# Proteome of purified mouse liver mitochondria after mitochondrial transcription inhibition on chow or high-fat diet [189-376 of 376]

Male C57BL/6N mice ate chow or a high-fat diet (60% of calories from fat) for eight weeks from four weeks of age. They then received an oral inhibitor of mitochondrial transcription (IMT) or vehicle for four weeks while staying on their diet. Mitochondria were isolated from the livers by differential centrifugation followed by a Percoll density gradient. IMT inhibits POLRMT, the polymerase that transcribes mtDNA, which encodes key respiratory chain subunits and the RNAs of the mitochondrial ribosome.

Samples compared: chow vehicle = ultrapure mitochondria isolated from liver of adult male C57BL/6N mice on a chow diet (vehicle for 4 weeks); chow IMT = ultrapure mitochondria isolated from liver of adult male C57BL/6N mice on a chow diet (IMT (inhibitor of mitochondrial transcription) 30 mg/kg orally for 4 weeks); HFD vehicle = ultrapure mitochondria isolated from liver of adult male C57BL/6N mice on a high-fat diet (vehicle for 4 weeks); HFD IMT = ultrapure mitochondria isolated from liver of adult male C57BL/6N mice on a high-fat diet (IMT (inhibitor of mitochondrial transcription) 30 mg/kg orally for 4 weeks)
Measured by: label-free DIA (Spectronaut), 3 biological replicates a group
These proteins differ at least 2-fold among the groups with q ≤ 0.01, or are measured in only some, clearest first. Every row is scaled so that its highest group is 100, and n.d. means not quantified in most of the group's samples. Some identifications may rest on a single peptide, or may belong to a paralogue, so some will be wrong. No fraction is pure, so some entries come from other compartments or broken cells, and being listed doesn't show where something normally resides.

Ndufaf3: chow vehicle = 50, chow IMT = 100, HFD vehicle = 38, HFD IMT = 75; Fundc2: chow vehicle = 47, chow IMT = 100, HFD vehicle = 26, HFD IMT = 34; Dut: chow vehicle = 45, chow IMT = 100, HFD vehicle = 24, HFD IMT = 51; Mup17: chow vehicle = 100, chow IMT = 48, HFD vehicle = 40, HFD IMT = 28; Tango2: chow vehicle = 40, chow IMT = 69, HFD vehicle = 31, HFD IMT = 100; Cyp51a1: chow vehicle = 71, chow IMT = 69, HFD vehicle = 28, HFD IMT = 100; Surf1: chow vehicle = 45, chow IMT = 100, HFD vehicle = 41, HFD IMT = 93; Ndufs3: chow vehicle = 100, chow IMT = 52, HFD vehicle = 93, HFD IMT = 41; Ech1: chow vehicle = 40, chow IMT = 56, HFD vehicle = 57, HFD IMT = 100; Fdps: chow vehicle = 58, chow IMT = 95, HFD vehicle = 35, HFD IMT = 100; Tmem242: chow vehicle = 31, chow IMT = 100, HFD vehicle = 41, HFD IMT = 91; Sdhc: chow vehicle = 42, chow IMT = 100, HFD vehicle = 35, HFD IMT = 79; Lyrm4: chow vehicle = 65, chow IMT = 100, HFD vehicle = 41, HFD IMT = 62; Slc25a16: chow vehicle = 43, chow IMT = 100, HFD vehicle = 45, HFD IMT = 77; Grpel2: chow vehicle = 39, chow IMT = 100, HFD vehicle = 31, HFD IMT = 67; Slc25a20: chow vehicle = 39, chow IMT = 82, HFD vehicle = 50, HFD IMT = 100; Ndufa3: chow vehicle = 100, chow IMT = 37, HFD vehicle = 93, HFD IMT = 31; Slc25a33: chow vehicle = 42, chow IMT = 86, HFD vehicle = 25, HFD IMT = 100; Ndufs7: chow vehicle = 100, chow IMT = 53, HFD vehicle = 86, HFD IMT = 39; Gls2: chow vehicle = 100, chow IMT = 63, HFD vehicle = 68, HFD IMT = 39; Cox18: chow vehicle = 43, chow IMT = 100, HFD vehicle = 41, HFD IMT = 100; Ndufa11: chow vehicle = 100, chow IMT = 40, HFD vehicle = 97, HFD IMT = 37; Acat1: chow vehicle = 39, chow IMT = 63, HFD vehicle = 61, HFD IMT = 100.
Nedd8: chow vehicle = 34, chow IMT = n.d., HFD vehicle = 100, HFD IMT = 77; Rmnd1: chow vehicle = 44, chow IMT = 94, HFD vehicle = 45, HFD IMT = 100; Pex11a: chow vehicle = 34, chow IMT = 61, HFD vehicle = 56, HFD IMT = 100; Cyp2f2: chow vehicle = 100, chow IMT = 69, HFD vehicle = 69, HFD IMT = 39; Polrmt: chow vehicle = 44, chow IMT = 100, HFD vehicle = 36, HFD IMT = 79; Cyp4f13: chow vehicle = 56, chow IMT = 100, HFD vehicle = 39, HFD IMT = 85; Parl: chow vehicle = 41, chow IMT = 100, HFD vehicle = 41, HFD IMT = 90; Letmd1: chow vehicle = 52, chow IMT = 100, HFD vehicle = 42, HFD IMT = 100; Mup7: chow vehicle = 100, chow IMT = 42, HFD vehicle = 59, HFD IMT = 31; Mtnd1: chow vehicle = 100, chow IMT = 46, HFD vehicle = 88, HFD IMT = 32; Atp5if1: chow vehicle = 43, chow IMT = 62, HFD vehicle = 48, HFD IMT = 100; Cyp3a25: chow vehicle = 100, chow IMT = 45, HFD vehicle = 63, HFD IMT = 40; Ethe1: chow vehicle = 72, chow IMT = 100, HFD vehicle = 38, HFD IMT = 69; Gstk1: chow vehicle = 47, chow IMT = 68, HFD vehicle = 75, HFD IMT = 100; Cyp4a12a: chow vehicle = 100, chow IMT = 93, HFD vehicle = 40, HFD IMT = 91; Cox7a1: chow vehicle = 78, chow IMT = 45, HFD vehicle = 100, HFD IMT = 27; Mgst3: chow vehicle = 38, chow IMT = 100, HFD vehicle = 39, HFD IMT = 72; Apoh: chow vehicle = 96, chow IMT = 40, HFD vehicle = 100, HFD IMT = 59; Isg15: chow vehicle = 55, chow IMT = 43, HFD vehicle = 82, HFD IMT = 100; Prxl2b: chow vehicle = 60, chow IMT = 100, HFD vehicle = 39, HFD IMT = 81; Nat8: chow vehicle = 69, chow IMT = 100, HFD vehicle = 45, HFD IMT = 32; Ndufb5: chow vehicle = 100, chow IMT = 51, HFD vehicle = 95, HFD IMT = 43; Mcu: chow vehicle = 50, chow IMT = 99, HFD vehicle = 44, HFD IMT = 100.
Htatip2: chow vehicle = 60, chow IMT = 100, HFD vehicle = 42, HFD IMT = 67; Bdh1: chow vehicle = 40, chow IMT = 61, HFD vehicle = 55, HFD IMT = 100; Tufm: chow vehicle = 95, chow IMT = 45, HFD vehicle = 100, HFD IMT = 45; Adck1: chow vehicle = 39, chow IMT = 83, HFD vehicle = 51, HFD IMT = 100; Atp5a1: chow vehicle = 50, chow IMT = 100, HFD vehicle = 41, HFD IMT = 54; Decr2: chow vehicle = 43, chow IMT = 60, HFD vehicle = 79, HFD IMT = 100; Tspo: chow vehicle = 52, chow IMT = 100, HFD vehicle = 36, HFD IMT = 55; Slc25a10: chow vehicle = 42, chow IMT = 98, HFD vehicle = 47, HFD IMT = 100; Ndufb10: chow vehicle = 100, chow IMT = 44, HFD vehicle = 88, HFD IMT = 41; Afg3l1: chow vehicle = 49, chow IMT = 89, HFD vehicle = 40, HFD IMT = 100; Mrpl10: chow vehicle = 92, chow IMT = 46, HFD vehicle = 100, HFD IMT = 42; Ctsf: chow vehicle = 100, chow IMT = 59, HFD vehicle = 44, HFD IMT = 51; Myl12b: chow vehicle = 100, chow IMT = 46, HFD vehicle = 58, HFD IMT = 31; Cyp8b1: chow vehicle = 62, chow IMT = 79, HFD vehicle = 43, HFD IMT = 100; Dhodh: chow vehicle = 56, chow IMT = 100, HFD vehicle = 47, HFD IMT = 93; Fmo4: chow vehicle = 49, chow IMT = 100, HFD vehicle = 37, HFD IMT = 71; Msmo1: chow vehicle = 55, chow IMT = 54, HFD vehicle = 30, HFD IMT = 100; Ptms: chow vehicle = 44, chow IMT = 86, HFD vehicle = 52, HFD IMT = 100; Oat: chow vehicle = 38, chow IMT = 54, HFD vehicle = 36, HFD IMT = 100; Acaa1a: chow vehicle = 37, chow IMT = 76, HFD vehicle = 49, HFD IMT = 100; Mterf2: chow vehicle = 34, chow IMT = 69, HFD vehicle = 43, HFD IMT = 100; Mpc1: chow vehicle = 42, chow IMT = 78, HFD vehicle = 56, HFD IMT = 100; Decr1: chow vehicle = 38, chow IMT = 62, HFD vehicle = 61, HFD IMT = 100.
Acot13: chow vehicle = 47, chow IMT = 100, HFD vehicle = 56, HFD IMT = 90; Ndufs8: chow vehicle = 99, chow IMT = 48, HFD vehicle = 100, HFD IMT = 45; Acp5: chow vehicle = 100, chow IMT = 54, HFD vehicle = 45, HFD IMT = 37; Sco2: chow vehicle = 49, chow IMT = 92, HFD vehicle = 43, HFD IMT = 100; Ces2c: chow vehicle = 100, chow IMT = 44, HFD vehicle = 41, HFD IMT = 42; Etfdh: chow vehicle = 41, chow IMT = 66, HFD vehicle = 53, HFD IMT = 100; Cpt1a: chow vehicle = 43, chow IMT = 59, HFD vehicle = 67, HFD IMT = 100; Atp6v1e1: chow vehicle = 41, chow IMT = 37, HFD vehicle = 53, HFD IMT = 100; Timm22: chow vehicle = 50, chow IMT = 100, HFD vehicle = 43, HFD IMT = 80; Etfrf1: chow vehicle = 45, chow IMT = 85, HFD vehicle = 52, HFD IMT = 100; C6: chow vehicle = 100, chow IMT = 64, HFD vehicle = 49, HFD IMT = 34; Dmac2l: chow vehicle = 46, chow IMT = 95, HFD vehicle = 58, HFD IMT = 100; Cltc: chow vehicle = 85, chow IMT = 43, HFD vehicle = 100, HFD IMT = 56; Rdh11: chow vehicle = 77, chow IMT = 100, HFD vehicle = 38, HFD IMT = 68; Cd36: chow vehicle = 35, chow IMT = 40, HFD vehicle = 69, HFD IMT = 100; Mtfp1: chow vehicle = 48, chow IMT = 85, HFD vehicle = 52, HFD IMT = 100; Lactb: chow vehicle = 51, chow IMT = 100, HFD vehicle = 45, HFD IMT = 75; Hibadh: chow vehicle = 47, chow IMT = 96, HFD vehicle = 51, HFD IMT = 100; Agxt: chow vehicle = 51, chow IMT = 47, HFD vehicle = 77, HFD IMT = 100; Eci1: chow vehicle = 40, chow IMT = 61, HFD vehicle = 53, HFD IMT = 100; Hsd17b6: chow vehicle = 45, chow IMT = 47, HFD vehicle = 100, HFD IMT = 87; Immp2l: chow vehicle = 39, chow IMT = 100, HFD vehicle = 56, HFD IMT = 85; Acsl4: chow vehicle = 77, chow IMT = 100, HFD vehicle = 42, HFD IMT = 76.
Ndufa9: chow vehicle = 100, chow IMT = 47, HFD vehicle = 93, HFD IMT = 42; Acadm: chow vehicle = 40, chow IMT = 71, HFD vehicle = 54, HFD IMT = 100; Sycp1: chow vehicle = 42, chow IMT = 100, HFD vehicle = 38, HFD IMT = 40; Usp30: chow vehicle = 72, chow IMT = 41, HFD vehicle = 100, HFD IMT = 86; Micu1: chow vehicle = 48, chow IMT = 98, HFD vehicle = 51, HFD IMT = 100; Myh9: chow vehicle = 100, chow IMT = 38, HFD vehicle = 64, HFD IMT = 36; Pam16: chow vehicle = 48, chow IMT = 93, HFD vehicle = 47, HFD IMT = 100; Crot: chow vehicle = 51, chow IMT = 45, HFD vehicle = 70, HFD IMT = 100; Hadh: chow vehicle = 43, chow IMT = 71, HFD vehicle = 52, HFD IMT = 100; Acaa1b: chow vehicle = 38, chow IMT = 82, HFD vehicle = 47, HFD IMT = 100; Mcur1: chow vehicle = 43, chow IMT = 100, HFD vehicle = 59, HFD IMT = 100; Lyrm2: chow vehicle = 48, chow IMT = 84, HFD vehicle = 44, HFD IMT = 100; Idh2: chow vehicle = 62, chow IMT = 100, HFD vehicle = 48, HFD IMT = 95; Timmdc1: chow vehicle = 51, chow IMT = 100, HFD vehicle = 47, HFD IMT = 98; Mmab: chow vehicle = 44, chow IMT = 74, HFD vehicle = 43, HFD IMT = 100; Antkmt: chow vehicle = 40, chow IMT = 100, HFD vehicle = 54, HFD IMT = 83; 0610012G03Rik: chow vehicle = 44, chow IMT = 84, HFD vehicle = 54, HFD IMT = 100; Ndufs2: chow vehicle = 96, chow IMT = 49, HFD vehicle = 100, HFD IMT = 49; Ndufa5: chow vehicle = 89, chow IMT = 49, HFD vehicle = 100, HFD IMT = 51; Slc30a9: chow vehicle = 48, chow IMT = 79, HFD vehicle = 42, HFD IMT = 100; Cyp2c29: chow vehicle = 100, chow IMT = 90, HFD vehicle = 64, HFD IMT = 47; Nme1: chow vehicle = 47, chow IMT = 81, HFD vehicle = 61, HFD IMT = 100; Clybl: chow vehicle = 45, chow IMT = 100, HFD vehicle = 46, HFD IMT = 77.
Pcdh1: chow vehicle = 100, chow IMT = 48, HFD vehicle = 100, HFD IMT = 38; Timm29: chow vehicle = 55, chow IMT = 93, HFD vehicle = 50, HFD IMT = 100; Ugt2b1: chow vehicle = 100, chow IMT = 88, HFD vehicle = 73, HFD IMT = 47; Ptprd: chow vehicle = 100, chow IMT = 73, HFD vehicle = 90, HFD IMT = 37; Ndufa2: chow vehicle = 88, chow IMT = 46, HFD vehicle = 100, HFD IMT = 46; Trnt1: chow vehicle = 43, chow IMT = 79, HFD vehicle = 47, HFD IMT = 100; Immp1l: chow vehicle = 43, chow IMT = 100, HFD vehicle = 48, HFD IMT = 95; Smlr1: chow vehicle = 58, chow IMT = 100, HFD vehicle = 38, HFD IMT = 46; Cebpzos: chow vehicle = 40, chow IMT = 100, HFD vehicle = 58, HFD IMT = 86; Oma1: chow vehicle = 50, chow IMT = 100, HFD vehicle = 49, HFD IMT = 82; Nsdhl: chow vehicle = 78, chow IMT = 77, HFD vehicle = 38, HFD IMT = 100; Nnt: chow vehicle = 43, chow IMT = 68, HFD vehicle = 52, HFD IMT = 100; Cyb5b: chow vehicle = 55, chow IMT = 100, HFD vehicle = 48, HFD IMT = 75; Mtres1: chow vehicle = 56, chow IMT = 100, HFD vehicle = 48, HFD IMT = 81; Ghitm: chow vehicle = 48, chow IMT = 100, HFD vehicle = 55, HFD IMT = 74; Hsdl2: chow vehicle = 50, chow IMT = 77, HFD vehicle = 54, HFD IMT = 100; Smim20: chow vehicle = 46, chow IMT = 72, HFD vehicle = 55, HFD IMT = 100; Cyp2c40: chow vehicle = 100, chow IMT = 100, HFD vehicle = 50, HFD IMT = 50; Myl6: chow vehicle = 100, chow IMT = 46, HFD vehicle = 70, HFD IMT = 40; Comtd1: chow vehicle = 56, chow IMT = 100, HFD vehicle = 47, HFD IMT = 72; Ndufb11: chow vehicle = 100, chow IMT = 51, HFD vehicle = 95, HFD IMT = 42; Q9CYS6 (Uncharacterized protein C2orf72 homolog): chow vehicle = 88, chow IMT = 46, HFD vehicle = 100, HFD IMT = 76; Comt: chow vehicle = 100, chow IMT = 74, HFD vehicle = 60, HFD IMT = 42.
Apool: chow vehicle = 43, chow IMT = 74, HFD vehicle = 47, HFD IMT = 100; Slc25a1: chow vehicle = 59, chow IMT = 100, HFD vehicle = 47, HFD IMT = 77; Sdha: chow vehicle = 56, chow IMT = 100, HFD vehicle = 48, HFD IMT = 91; Dguok: chow vehicle = 66, chow IMT = 100, HFD vehicle = 45, HFD IMT = 89; Hmgcs2: chow vehicle = 46, chow IMT = 69, HFD vehicle = 71, HFD IMT = 100; Sugct: chow vehicle = 43, chow IMT = 73, HFD vehicle = 60, HFD IMT = 100; Agxt2: chow vehicle = 42, chow IMT = 62, HFD vehicle = 67, HFD IMT = 100; Tmlhe: chow vehicle = 58, chow IMT = 100, HFD vehicle = 47, HFD IMT = 63; Acad10: chow vehicle = 41, chow IMT = 67, HFD vehicle = 54, HFD IMT = 100; Clu: chow vehicle = 86, chow IMT = 46, HFD vehicle = 100, HFD IMT = 66; Tmem160: chow vehicle = 64, chow IMT = 100, HFD vehicle = 45, HFD IMT = 98; Slc38a3: chow vehicle = 100, chow IMT = 63, HFD vehicle = 66, HFD IMT = 48; Grhpr: chow vehicle = 46, chow IMT = 59, HFD vehicle = 65, HFD IMT = 100; Acadl: chow vehicle = 45, chow IMT = 65, HFD vehicle = 54, HFD IMT = 100; Bpnt1: chow vehicle = 54, chow IMT = 87, HFD vehicle = 43, HFD IMT = 100; Scarb1: chow vehicle = 72, chow IMT = 46, HFD vehicle = 100, HFD IMT = 53; Hccs: chow vehicle = 61, chow IMT = 100, HFD vehicle = 49, HFD IMT = 94; Lss: chow vehicle = 85, chow IMT = 100, HFD vehicle = 40, HFD IMT = 73; Tdrd7: chow vehicle = 54, chow IMT = 100, HFD vehicle = 50, HFD IMT = 95; Ppm1k: chow vehicle = 51, chow IMT = 48, HFD vehicle = 72, HFD IMT = 100; Ndufaf6: chow vehicle = 54, chow IMT = 100, HFD vehicle = 48, HFD IMT = 83; Slc6a13: chow vehicle = 100, chow IMT = 79, HFD vehicle = 52, HFD IMT = 42; Spg7: chow vehicle = 51, chow IMT = 85, HFD vehicle = 46, HFD IMT = 100.
Gpd2: chow vehicle = 50, chow IMT = 88, HFD vehicle = 61, HFD IMT = 100; Ces2a: chow vehicle = 100, chow IMT = 69, HFD vehicle = 53, HFD IMT = 49; Smim8: chow vehicle = 45, chow IMT = 77, HFD vehicle = 48, HFD IMT = 100; Elac2: chow vehicle = 65, chow IMT = 100, HFD vehicle = 42, HFD IMT = 69; Cycs: chow vehicle = 52, chow IMT = 100, HFD vehicle = 50, HFD IMT = 93; Hadhb: chow vehicle = 49, chow IMT = 65, HFD vehicle = 56, HFD IMT = 100; Tefm: chow vehicle = 100, chow IMT = 46, HFD vehicle = 87, HFD IMT = 60; Adhfe1: chow vehicle = 48, chow IMT = 64, HFD vehicle = 52, HFD IMT = 100; Ca5b: chow vehicle = 80, chow IMT = 100, HFD vehicle = 45, HFD IMT = 79; Apoc1: chow vehicle = 65, chow IMT = 47, HFD vehicle = 100, HFD IMT = 60; Apoc3: chow vehicle = 71, chow IMT = 45, HFD vehicle = 100, HFD IMT = 51; Serpina6: chow vehicle = 49, chow IMT = 46, HFD vehicle = 96, HFD IMT = 100; Vmp1: chow vehicle = 73, chow IMT = 100, HFD vehicle = 45, HFD IMT = 69; Aldh4a1: chow vehicle = 48, chow IMT = 72, HFD vehicle = 59, HFD IMT = 100; Gk: chow vehicle = 47, chow IMT = 74, HFD vehicle = 65, HFD IMT = 100; Hsd17b10: chow vehicle = 47, chow IMT = 72, HFD vehicle = 71, HFD IMT = 100; Fkbp11: chow vehicle = 100, chow IMT = 66, HFD vehicle = 66, HFD IMT = 49; Nars2: chow vehicle = 58, chow IMT = 100, HFD vehicle = 49, HFD IMT = 82; Tm7sf2: chow vehicle = 86, chow IMT = 100, HFD vehicle = 49, HFD IMT = 92; Hamp2/Hamp: chow vehicle = 92, chow IMT = 45, HFD vehicle = 100, HFD IMT = 50; Nmnat3: chow vehicle = 47, chow IMT = 90, HFD vehicle = 53, HFD IMT = 100; Slc25a32: chow vehicle = 50, chow IMT = 82, HFD vehicle = 49, HFD IMT = 100; Lrp1: chow vehicle = 72, chow IMT = 50, HFD vehicle = 100, HFD IMT = 63.
Dhcr7: chow vehicle = 94, chow IMT = 100, HFD vehicle = 49, HFD IMT = 97; Slc22a1: chow vehicle = 100, chow IMT = 50, HFD vehicle = 91, HFD IMT = 56; Plpbp: chow vehicle = 49, chow IMT = 70, HFD vehicle = 66, HFD IMT = 100; Rdx: chow vehicle = 87, chow IMT = 50, HFD vehicle = 100, HFD IMT = 57.